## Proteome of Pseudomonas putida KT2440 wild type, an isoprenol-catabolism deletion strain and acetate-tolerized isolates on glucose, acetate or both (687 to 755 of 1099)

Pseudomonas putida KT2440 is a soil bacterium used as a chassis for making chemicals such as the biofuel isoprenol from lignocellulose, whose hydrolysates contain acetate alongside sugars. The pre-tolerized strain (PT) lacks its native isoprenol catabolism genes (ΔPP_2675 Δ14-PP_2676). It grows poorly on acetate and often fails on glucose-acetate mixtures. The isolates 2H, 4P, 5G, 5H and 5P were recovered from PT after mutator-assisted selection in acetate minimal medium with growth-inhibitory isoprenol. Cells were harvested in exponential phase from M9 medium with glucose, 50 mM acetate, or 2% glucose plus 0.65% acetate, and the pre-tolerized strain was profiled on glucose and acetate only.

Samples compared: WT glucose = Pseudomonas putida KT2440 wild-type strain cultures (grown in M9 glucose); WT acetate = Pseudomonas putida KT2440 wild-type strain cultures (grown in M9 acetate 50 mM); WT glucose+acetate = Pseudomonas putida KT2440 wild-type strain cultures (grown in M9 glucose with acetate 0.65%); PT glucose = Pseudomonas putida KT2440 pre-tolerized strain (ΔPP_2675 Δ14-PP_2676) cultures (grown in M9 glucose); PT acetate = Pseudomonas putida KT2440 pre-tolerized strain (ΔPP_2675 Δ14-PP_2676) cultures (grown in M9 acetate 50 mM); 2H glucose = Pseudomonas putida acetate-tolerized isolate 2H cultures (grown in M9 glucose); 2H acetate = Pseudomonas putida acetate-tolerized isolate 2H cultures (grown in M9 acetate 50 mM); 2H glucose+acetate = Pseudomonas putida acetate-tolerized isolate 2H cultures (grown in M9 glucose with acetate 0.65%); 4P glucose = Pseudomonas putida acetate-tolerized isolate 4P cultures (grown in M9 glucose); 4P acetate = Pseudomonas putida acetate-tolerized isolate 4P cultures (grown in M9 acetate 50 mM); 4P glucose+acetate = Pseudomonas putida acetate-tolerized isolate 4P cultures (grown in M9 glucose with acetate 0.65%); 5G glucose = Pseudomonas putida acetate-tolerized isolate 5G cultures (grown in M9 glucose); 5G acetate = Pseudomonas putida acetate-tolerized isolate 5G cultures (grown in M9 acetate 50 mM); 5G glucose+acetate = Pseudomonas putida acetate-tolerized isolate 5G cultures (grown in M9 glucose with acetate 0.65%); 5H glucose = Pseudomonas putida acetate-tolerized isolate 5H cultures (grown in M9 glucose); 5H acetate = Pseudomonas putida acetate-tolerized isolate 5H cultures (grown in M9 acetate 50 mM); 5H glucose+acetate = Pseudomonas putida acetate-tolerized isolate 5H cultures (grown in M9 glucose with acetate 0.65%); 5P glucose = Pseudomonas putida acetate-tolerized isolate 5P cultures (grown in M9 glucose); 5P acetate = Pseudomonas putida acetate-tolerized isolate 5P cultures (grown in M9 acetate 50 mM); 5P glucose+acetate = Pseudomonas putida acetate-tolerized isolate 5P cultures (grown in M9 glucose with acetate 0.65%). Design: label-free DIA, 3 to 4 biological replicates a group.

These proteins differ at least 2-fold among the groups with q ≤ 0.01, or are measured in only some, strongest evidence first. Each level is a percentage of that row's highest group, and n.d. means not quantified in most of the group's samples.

| gene | description | WT glucose | WT acetate | WT glucose+acetate | PT glucose | PT acetate | 2H glucose | 2H acetate | 2H glucose+acetate | 4P glucose | 4P acetate | 4P glucose+acetate | 5G glucose | 5G acetate | 5G glucose+acetate | 5H glucose | 5H acetate | 5H glucose+acetate | 5P glucose | 5P acetate | 5P glucose+acetate |
| --- | --- | --- | --- | --- | --- | --- | --- | --- | --- | --- | --- | --- | --- | --- | --- | --- | --- | --- | --- | --- | --- |
| chev-2 | Chemotaxis protein CheV | 44 | 20 | 56 | 61 | 46 | 56 | 82 | 100 | 54 | 93 | 68 | n.d. | n.d. | n.d. | n.d. | n.d. | n.d. | 51 | 66 | 52 |
| PP_1666 | DUF2066 domain-containing protein | 36 | 87 | 78 | 80 | 100 | 39 | 50 | 60 | 21 | 44 | 78 | 57 | 49 | 89 | 41 | 66 | 96 | 29 | 63 | 82 |
| PP_4720 | RNA binding protein | 84 | 48 | 49 | 43 | 36 | 47 | 7 | 16 | 100 | 10 | 31 | 24 | 20 | 16 | 85 | 28 | 28 | 33 | 36 | 41 |
| PP_4017 | JmjC domain-containing protein | 97 | 66 | 89 | 59 | 22 | 99 | 97 | 63 | 76 | 61 | 50 | 80 | 84 | 61 | 88 | 72 | 58 | 100 | 73 | 45 |
| PP_0756 | Phospholipid/glycerol acyltransferase domain-containing protein | 27 | 55 | 40 | 39 | 57 | 47 | 49 | 26 | 60 | 49 | 23 | 100 | 40 | 33 | 96 | 57 | 12 | 91 | 85 | 33 |
| qor-1 | Quinone oxidoreductase | 57 | 75 | 60 | 68 | 82 | 46 | 67 | 69 | 35 | 68 | 80 | 54 | 73 | 85 | 53 | 70 | 100 | 57 | 63 | 93 |
| benD | Cis-diol dehydrogenase | n.d. | n.d. | n.d. | 32 | n.d. | n.d. | n.d. | n.d. | n.d. | n.d. | 6 | 32 | 69 | 35 | 42 | 23 | 100 | 17 | 9 | 29 |
| glpK | Glycerol kinase | 65 | 31 | 45 | 61 | 42 | 75 | 37 | 32 | 73 | 42 | 43 | 100 | 26 | 41 | 94 | 35 | 42 | 94 | 28 | 33 |
| putA | Bifunctional protein PutA | 25 | 98 | 29 | 51 | 88 | 43 | 64 | 38 | 54 | 82 | 41 | 32 | 53 | 27 | 38 | 100 | 30 | 77 | 52 | 34 |
| trhO | tRNA uridine(34) hydroxylase | 75 | 39 | 61 | 53 | 36 | 84 | 65 | 36 | 82 | 59 | 44 | 100 | 76 | 46 | 100 | 64 | 41 | 68 | 69 | 41 |
| PP_1104 | AotO-related protein | 39 | 73 | 59 | 73 | 100 | 46 | 73 | 49 | 30 | 73 | 51 | 32 | 56 | 51 | 49 | 54 | 43 | 47 | 73 | 73 |
| PP_0294 | Glycine betaine/L-proline ABC transporter, ATP-binding subunit | 14 | 73 | n.d. | 30 | 100 | 17 | 15 | 33 | 17 | 12 | 10 | 34 | 7 | 7 | 28 | n.d. | 7 | 34 | 27 | 7 |
| PP_2131 | ABC transporter, ATP-binding protein | 66 | 48 | 73 | 66 | 51 | 87 | 62 | 51 | 100 | 63 | 56 | 96 | 73 | 49 | 94 | 72 | 53 | 86 | 65 | 57 |
| PP_3931 | Transporter, sodium/sulfate symporter family | 50 | 24 | 100 | 44 | 29 | 60 | 66 | 80 | 70 | 57 | 63 | 35 | 51 | 31 | 50 | 57 | 37 | 69 | 53 | 59 |
| PP_1942 | Transcriptional regulator, LysR family | 73 | 90 | 30 | 18 | 96 | n.d. | 90 | 23 | 100 | 96 | 16 | 27 | 94 | 22 | 45 | 83 | 21 | 73 | 88 | n.d. |
| PP_0848 | Donor of Fe2+ and regulator of cysteine desulfurase activity | 59 | 46 | 27 | 98 | 31 | 56 | 19 | 27 | 73 | 19 | 39 | 88 | 26 | 33 | 100 | 22 | 34 | 50 | 23 | 26 |
| xenB | Xenobiotic reductase B | 79 | 16 | 62 | 81 | 40 | 70 | 34 | 82 | 82 | 39 | 86 | 63 | 75 | 100 | 56 | 35 | 82 | 77 | 17 | 91 |
| rpsT | Small ribosomal subunit protein bS20 | 84 | 63 | 72 | 65 | 44 | 91 | 69 | 53 | 78 | 74 | 50 | 96 | 83 | 49 | 81 | 80 | 46 | 87 | 100 | 63 |
| PP_3779 | Transcriptional regulator, LysR family | 55 | 9 | 13 | 70 | 15 | 57 | 13 | 61 | 100 | 8 | 59 | 60 | 35 | 31 | n.d. | 49 | 21 | 74 | 6 | 40 |
| PP_1057 | Transcriptional regulator, PadR family | 33 | 89 | 49 | 33 | 64 | 29 | 93 | 56 | 24 | 100 | 69 | 34 | 33 | 42 | 25 | 31 | 48 | 28 | 71 | 88 |
| rmlB | dTDP-glucose 4,6-dehydratase | 93 | 49 | 100 | 82 | 50 | 88 | 78 | 72 | 90 | 76 | 61 | 88 | 75 | 58 | 80 | 69 | 59 | 91 | 81 | 61 |
| lpxB | Lipid-A-disaccharide synthase | 100 | 94 | 88 | 73 | 14 | 90 | 72 | 67 | 32 | 96 | 29 | 71 | 56 | 69 | 85 | 91 | 53 | 62 | 70 | 41 |
| fabD | Malonyl CoA-acyl carrier protein transacylase | 100 | 42 | 72 | 86 | 56 | 76 | 44 | 77 | 87 | 57 | 73 | 94 | 72 | 90 | 99 | 77 | 82 | 81 | 25 | 62 |
| PP_3720 | NAD(P)H quinone oxidoreductase, putative | 32 | 67 | 90 | 83 | 100 | 18 | 38 | 95 | 19 | 89 | 94 | 31 | 56 | 84 | 45 | 39 | 99 | 30 | 85 | 77 |
| PP_5023 | Amino acid ABC transporter, permease protein | 65 | 17 | 53 | 67 | 48 | 74 | 48 | 41 | 100 | 57 | 37 | 81 | 48 | 7 | 71 | 54 | 28 | 74 | 44 | 37 |
| rpsR | Small ribosomal subunit protein bS18 | 81 | 86 | 57 | 50 | 30 | 51 | 90 | 51 | 47 | 95 | 59 | 72 | 94 | 46 | 83 | 100 | 53 | 64 | 66 | 76 |
| hfq | RNA-binding protein Hfq | 36 | 100 | 29 | 54 | 60 | 62 | 99 | 64 | 47 | 93 | 82 | 57 | 80 | 87 | 53 | 79 | 84 | 66 | 80 | 74 |
| mcpP | Methyl-accepting chemotaxis protein McpP | 20 | 100 | 29 | 15 | 77 | 15 | 51 | 32 | n.d. | 52 | 33 | n.d. | n.d. | 12 | n.d. | n.d. | 16 | 21 | 66 | 38 |
| fabA | 3-hydroxydecanoyl-[acyl-carrier-protein] dehydratase | 84 | 36 | 60 | 64 | 42 | 75 | 64 | 78 | 69 | 63 | 79 | 94 | 91 | 84 | 100 | 67 | 86 | 80 | 49 | 70 |
| fusB | Elongation factor G 2 | 24 | 91 | 31 | 55 | 100 | 36 | 59 | 49 | 34 | 44 | 56 | 42 | 55 | 58 | 42 | 58 | 59 | 29 | 52 | 49 |
| ribF | Riboflavin biosynthesis protein | 50 | 20 | 24 | 50 | 39 | 72 | 34 | 55 | 49 | 42 | 44 | 52 | 39 | 47 | 100 | 34 | 63 | 69 | 26 | 65 |
| metR-1 | Transcriptional activator MetR | 37 | 45 | 91 | 49 | 36 | 31 | 57 | 78 | 17 | 58 | 73 | 57 | 37 | 100 | 47 | 41 | 94 | 45 | 50 | 73 |
| darP | Dual-action ribosomal maturation protein DarP | 66 | 48 | 66 | 67 | 67 | 76 | 34 | 98 | 69 | 11 | 100 | 67 | 59 | 86 | 99 | 57 | 94 | 64 | 48 | 74 |
| PP_0283 | Amino acid ABC transporter, ATP-binding protein | 60 | 95 | 100 | 60 | 79 | 74 | 65 | 47 | 84 | 56 | 33 | 77 | 40 | 37 | 80 | 22 | 41 | 69 | 85 | 44 |
| aguA | Agmatine deiminase | 42 | 100 | 40 | 61 | 93 | 25 | 69 | 42 | 24 | 67 | 53 | 37 | 61 | 58 | 35 | 59 | 51 | 51 | 70 | 61 |
| PP_2867 | Pyridine nucleotide-disulphide oxidoreductase family protein | 31 | 45 | 43 | 73 | 75 | 41 | 36 | 91 | 52 | 43 | 76 | 52 | 34 | 100 | 52 | 36 | 90 | 41 | 35 | 83 |
| murG | UDP-N-acetylglucosamine--N-acetylmuramyl-(pentapeptide) pyrophosphoryl-undecaprenol N-acetylglucosamine transferase | 40 | 61 | 25 | 70 | 100 | 47 | 61 | 68 | 78 | 61 | 55 | 50 | 61 | 52 | 57 | 80 | 56 | 58 | 58 | 55 |
| PP_2337 | Aconitate isomerase | 63 | 73 | 56 | 53 | 100 | 35 | 65 | 48 | 40 | 62 | 72 | 57 | 90 | 84 | 60 | 73 | 90 | 37 | 68 | 71 |
| PP_1190 | DUF1456 family protein | 99 | 29 | 55 | 99 | 40 | 93 | 32 | 61 | 85 | 30 | 93 | 69 | 34 | 60 | 72 | 26 | 41 | 100 | 40 | 93 |
| PP_1060 | Glutamate synthase, large subunit, putative | 74 | 16 | 80 | 94 | 70 | 79 | 70 | 83 | 83 | 61 | 93 | 50 | 61 | 77 | 43 | 64 | 76 | 77 | 55 | 100 |
| ohr | Organic hydroperoxide resistance protein | 61 | 44 | 41 | 97 | 68 | 61 | 44 | 67 | 55 | 48 | 64 | 66 | 72 | 100 | 62 | 53 | 74 | 50 | 30 | 63 |
| PP_2323 | Conserved domain protein | 59 | n.d. | n.d. | 100 | 82 | 39 | n.d. | 39 | 84 | n.d. | 13 | 43 | n.d. | 14 | 43 | n.d. | 13 | 94 | n.d. | 14 |
| PP_2129 | MOSC domain-containing protein | 64 | 26 | 60 | 100 | 48 | 60 | 35 | 76 | 62 | 58 | 77 | 41 | 31 | 56 | 38 | 19 | 58 | 62 | 17 | 73 |
| PP_1993 | Motility protein fimV | 50 | 91 | 48 | 67 | 100 | 45 | 60 | 52 | 51 | 61 | 52 | 56 | 49 | 48 | 50 | 59 | 54 | 42 | 68 | 59 |
| PP_0803 | Protein secretion ABC efflux system, membrane fusion protein | 9 | 100 | 12 | 44 | 94 | 31 | 47 | 55 | 45 | 49 | 55 | 51 | 57 | 55 | 50 | 69 | 54 | 30 | 48 | 69 |
| fadB | Fatty acid oxidation complex subunit alpha | 34 | 100 | 39 | 41 | 60 | 39 | 42 | 45 | 47 | 45 | 32 | 35 | 45 | 43 | 35 | 46 | 39 | 38 | 42 | 34 |
| PP_0120 | Zinc ABC transporter, periplasmic zinc-binding protein ZnuA, putative | 44 | n.d. | n.d. | 64 | 23 | 66 | 26 | 17 | 59 | n.d. | 33 | 100 | 25 | n.d. | 79 | 21 | 30 | 59 | n.d. | 28 |
| PP_5201 | UPF0149 protein PP_5201 | 85 | 41 | 25 | 92 | 19 | 82 | 30 | 79 | 95 | 45 | 68 | 100 | 64 | 83 | 91 | 58 | 72 | 76 | 19 | 37 |
| PP_0002 | Uncharacterized protein PP_0002 | 80 | 39 | 65 | 85 | 51 | 88 | 44 | 72 | 100 | 44 | 66 | 89 | 62 | 65 | 94 | 51 | 55 | 82 | 28 | 63 |
| PP_2486 | NADH-dependent flavin oxidoreductase, Oye family | 71 | 25 | 49 | 66 | 39 | 74 | 66 | 78 | 64 | 59 | 58 | 100 | 73 | 63 | 73 | 59 | 53 | 64 | 46 | 67 |
| PP_4495 | Aromatic amino acid transporter | 36 | 19 | 16 | 16 | 11 | 28 | 54 | 19 | 100 | 40 | 21 | 56 | 18 | n.d. | 45 | 25 | n.d. | 72 | n.d. | 19 |
| purD | Phosphoribosylamine--glycine ligase | 95 | 47 | 74 | 79 | 61 | 100 | 81 | 63 | 92 | 76 | 68 | 100 | 91 | 59 | 93 | 81 | 56 | 88 | 78 | 69 |
| PP_4018 | Acetyltransferase, GNAT family | 82 | n.d. | 25 | 50 | n.d. | 100 | n.d. | 22 | 68 | n.d. | 21 | 70 | 29 | 26 | 63 | n.d. | n.d. | 34 | n.d. | 26 |
| bioF | 8-amino-7-oxononanoate synthase | 72 | 75 | 87 | 88 | 51 | 78 | 45 | 70 | 100 | 48 | 73 | 77 | 18 | 62 | 69 | 36 | 64 | 91 | 41 | 76 |
| PP_1366 | Transcriptional regulator MvaT, P16 subunit | 70 | 100 | 70 | 67 | 87 | 52 | 65 | 61 | 49 | 62 | 57 | 58 | 57 | 55 | 53 | 56 | 56 | 54 | 76 | 62 |
| PP_1659 | Cytochrome C | 17 | 92 | n.d. | 33 | 100 | 34 | 30 | 16 | 15 | 66 | 24 | 50 | 98 | 62 | 37 | 96 | 47 | 36 | 44 | 52 |
| PP_4545 | 3-oxoacyl-(Acyl-carrier-protein) synthase III, putative | 51 | 93 | 61 | 59 | 72 | 49 | 89 | 85 | 44 | 85 | 88 | 49 | 77 | 90 | 59 | 81 | 98 | 46 | 74 | 100 |
| rplT | Large ribosomal subunit protein bL20 | 82 | 65 | 83 | 70 | 53 | 100 | 98 | 68 | 97 | 84 | 61 | 98 | 83 | 46 | 92 | 96 | 49 | 95 | 74 | 59 |
| lpd3 | Dihydrolipoyl dehydrogenase | 16 | 98 | 37 | 38 | 100 | 17 | 90 | 67 | 19 | 43 | 91 | 20 | 33 | 74 | 14 | 92 | 68 | 20 | 58 | 55 |
| PP_4646 | Ferredoxin--NADP+ reductase, putative | 93 | 45 | 79 | 89 | 48 | 88 | 61 | 72 | 96 | 65 | 70 | 95 | 75 | 61 | 100 | 67 | 62 | 98 | 7 | 72 |
| phaJ1 | Enoyl-CoA hydratase, R-specific | 100 | 12 | 69 | 79 | 48 | 71 | 39 | 69 | 73 | 23 | 69 | 94 | 57 | 68 | 76 | 59 | 58 | 84 | 42 | 56 |
| zipA | Cell division protein ZipA | 49 | 75 | 49 | 56 | 100 | 54 | 57 | 59 | 53 | 57 | 50 | 46 | 50 | 49 | 50 | 47 | 57 | 59 | 62 | 47 |
| dadX | Alanine racemase, catabolic | n.d. | n.d. | n.d. | n.d. | 8 | 26 | 45 | n.d. | n.d. | 23 | 15 | 82 | 35 | 27 | 100 | 30 | 72 | n.d. | n.d. | 19 |
| rhdA-2 | Sulfurtransferase | 81 | 31 | 70 | 77 | 47 | 62 | 36 | 56 | 59 | 40 | 71 | 55 | 58 | 99 | 87 | 50 | 92 | 65 | 18 | 100 |
| glyA1 | Serine hydroxymethyltransferase 1 | 23 | 46 | 23 | 52 | 100 | 26 | 27 | 30 | 60 | 35 | 23 | 31 | 23 | 22 | 29 | 28 | 22 | 39 | 58 | 23 |
| PP_0591 | Adenine deaminase | 82 | 27 | 52 | 64 | 35 | 72 | 53 | 59 | 78 | 48 | 73 | 63 | 69 | 92 | 88 | 68 | 100 | 52 | 40 | 54 |
| PP_0592 | Oxidoreductase, short chain dehydrogenase/reductase family | 70 | 51 | 29 | 70 | 92 | 39 | 46 | 71 | 37 | 69 | 87 | 63 | 67 | 100 | 39 | 74 | 78 | 35 | 42 | 66 |
| sodB | Superoxide dismutase [Fe] | 79 | 44 | 61 | 89 | 61 | 70 | 52 | 94 | 74 | 60 | 90 | 86 | 68 | 100 | 84 | 64 | 89 | 67 | 50 | 78 |
| purE | N5-carboxyaminoimidazole ribonucleotide mutase | 94 | 88 | 66 | 77 | 84 | 88 | 75 | 48 | 82 | 77 | 43 | 100 | 76 | 48 | 93 | 55 | 46 | 84 | 94 | 60 |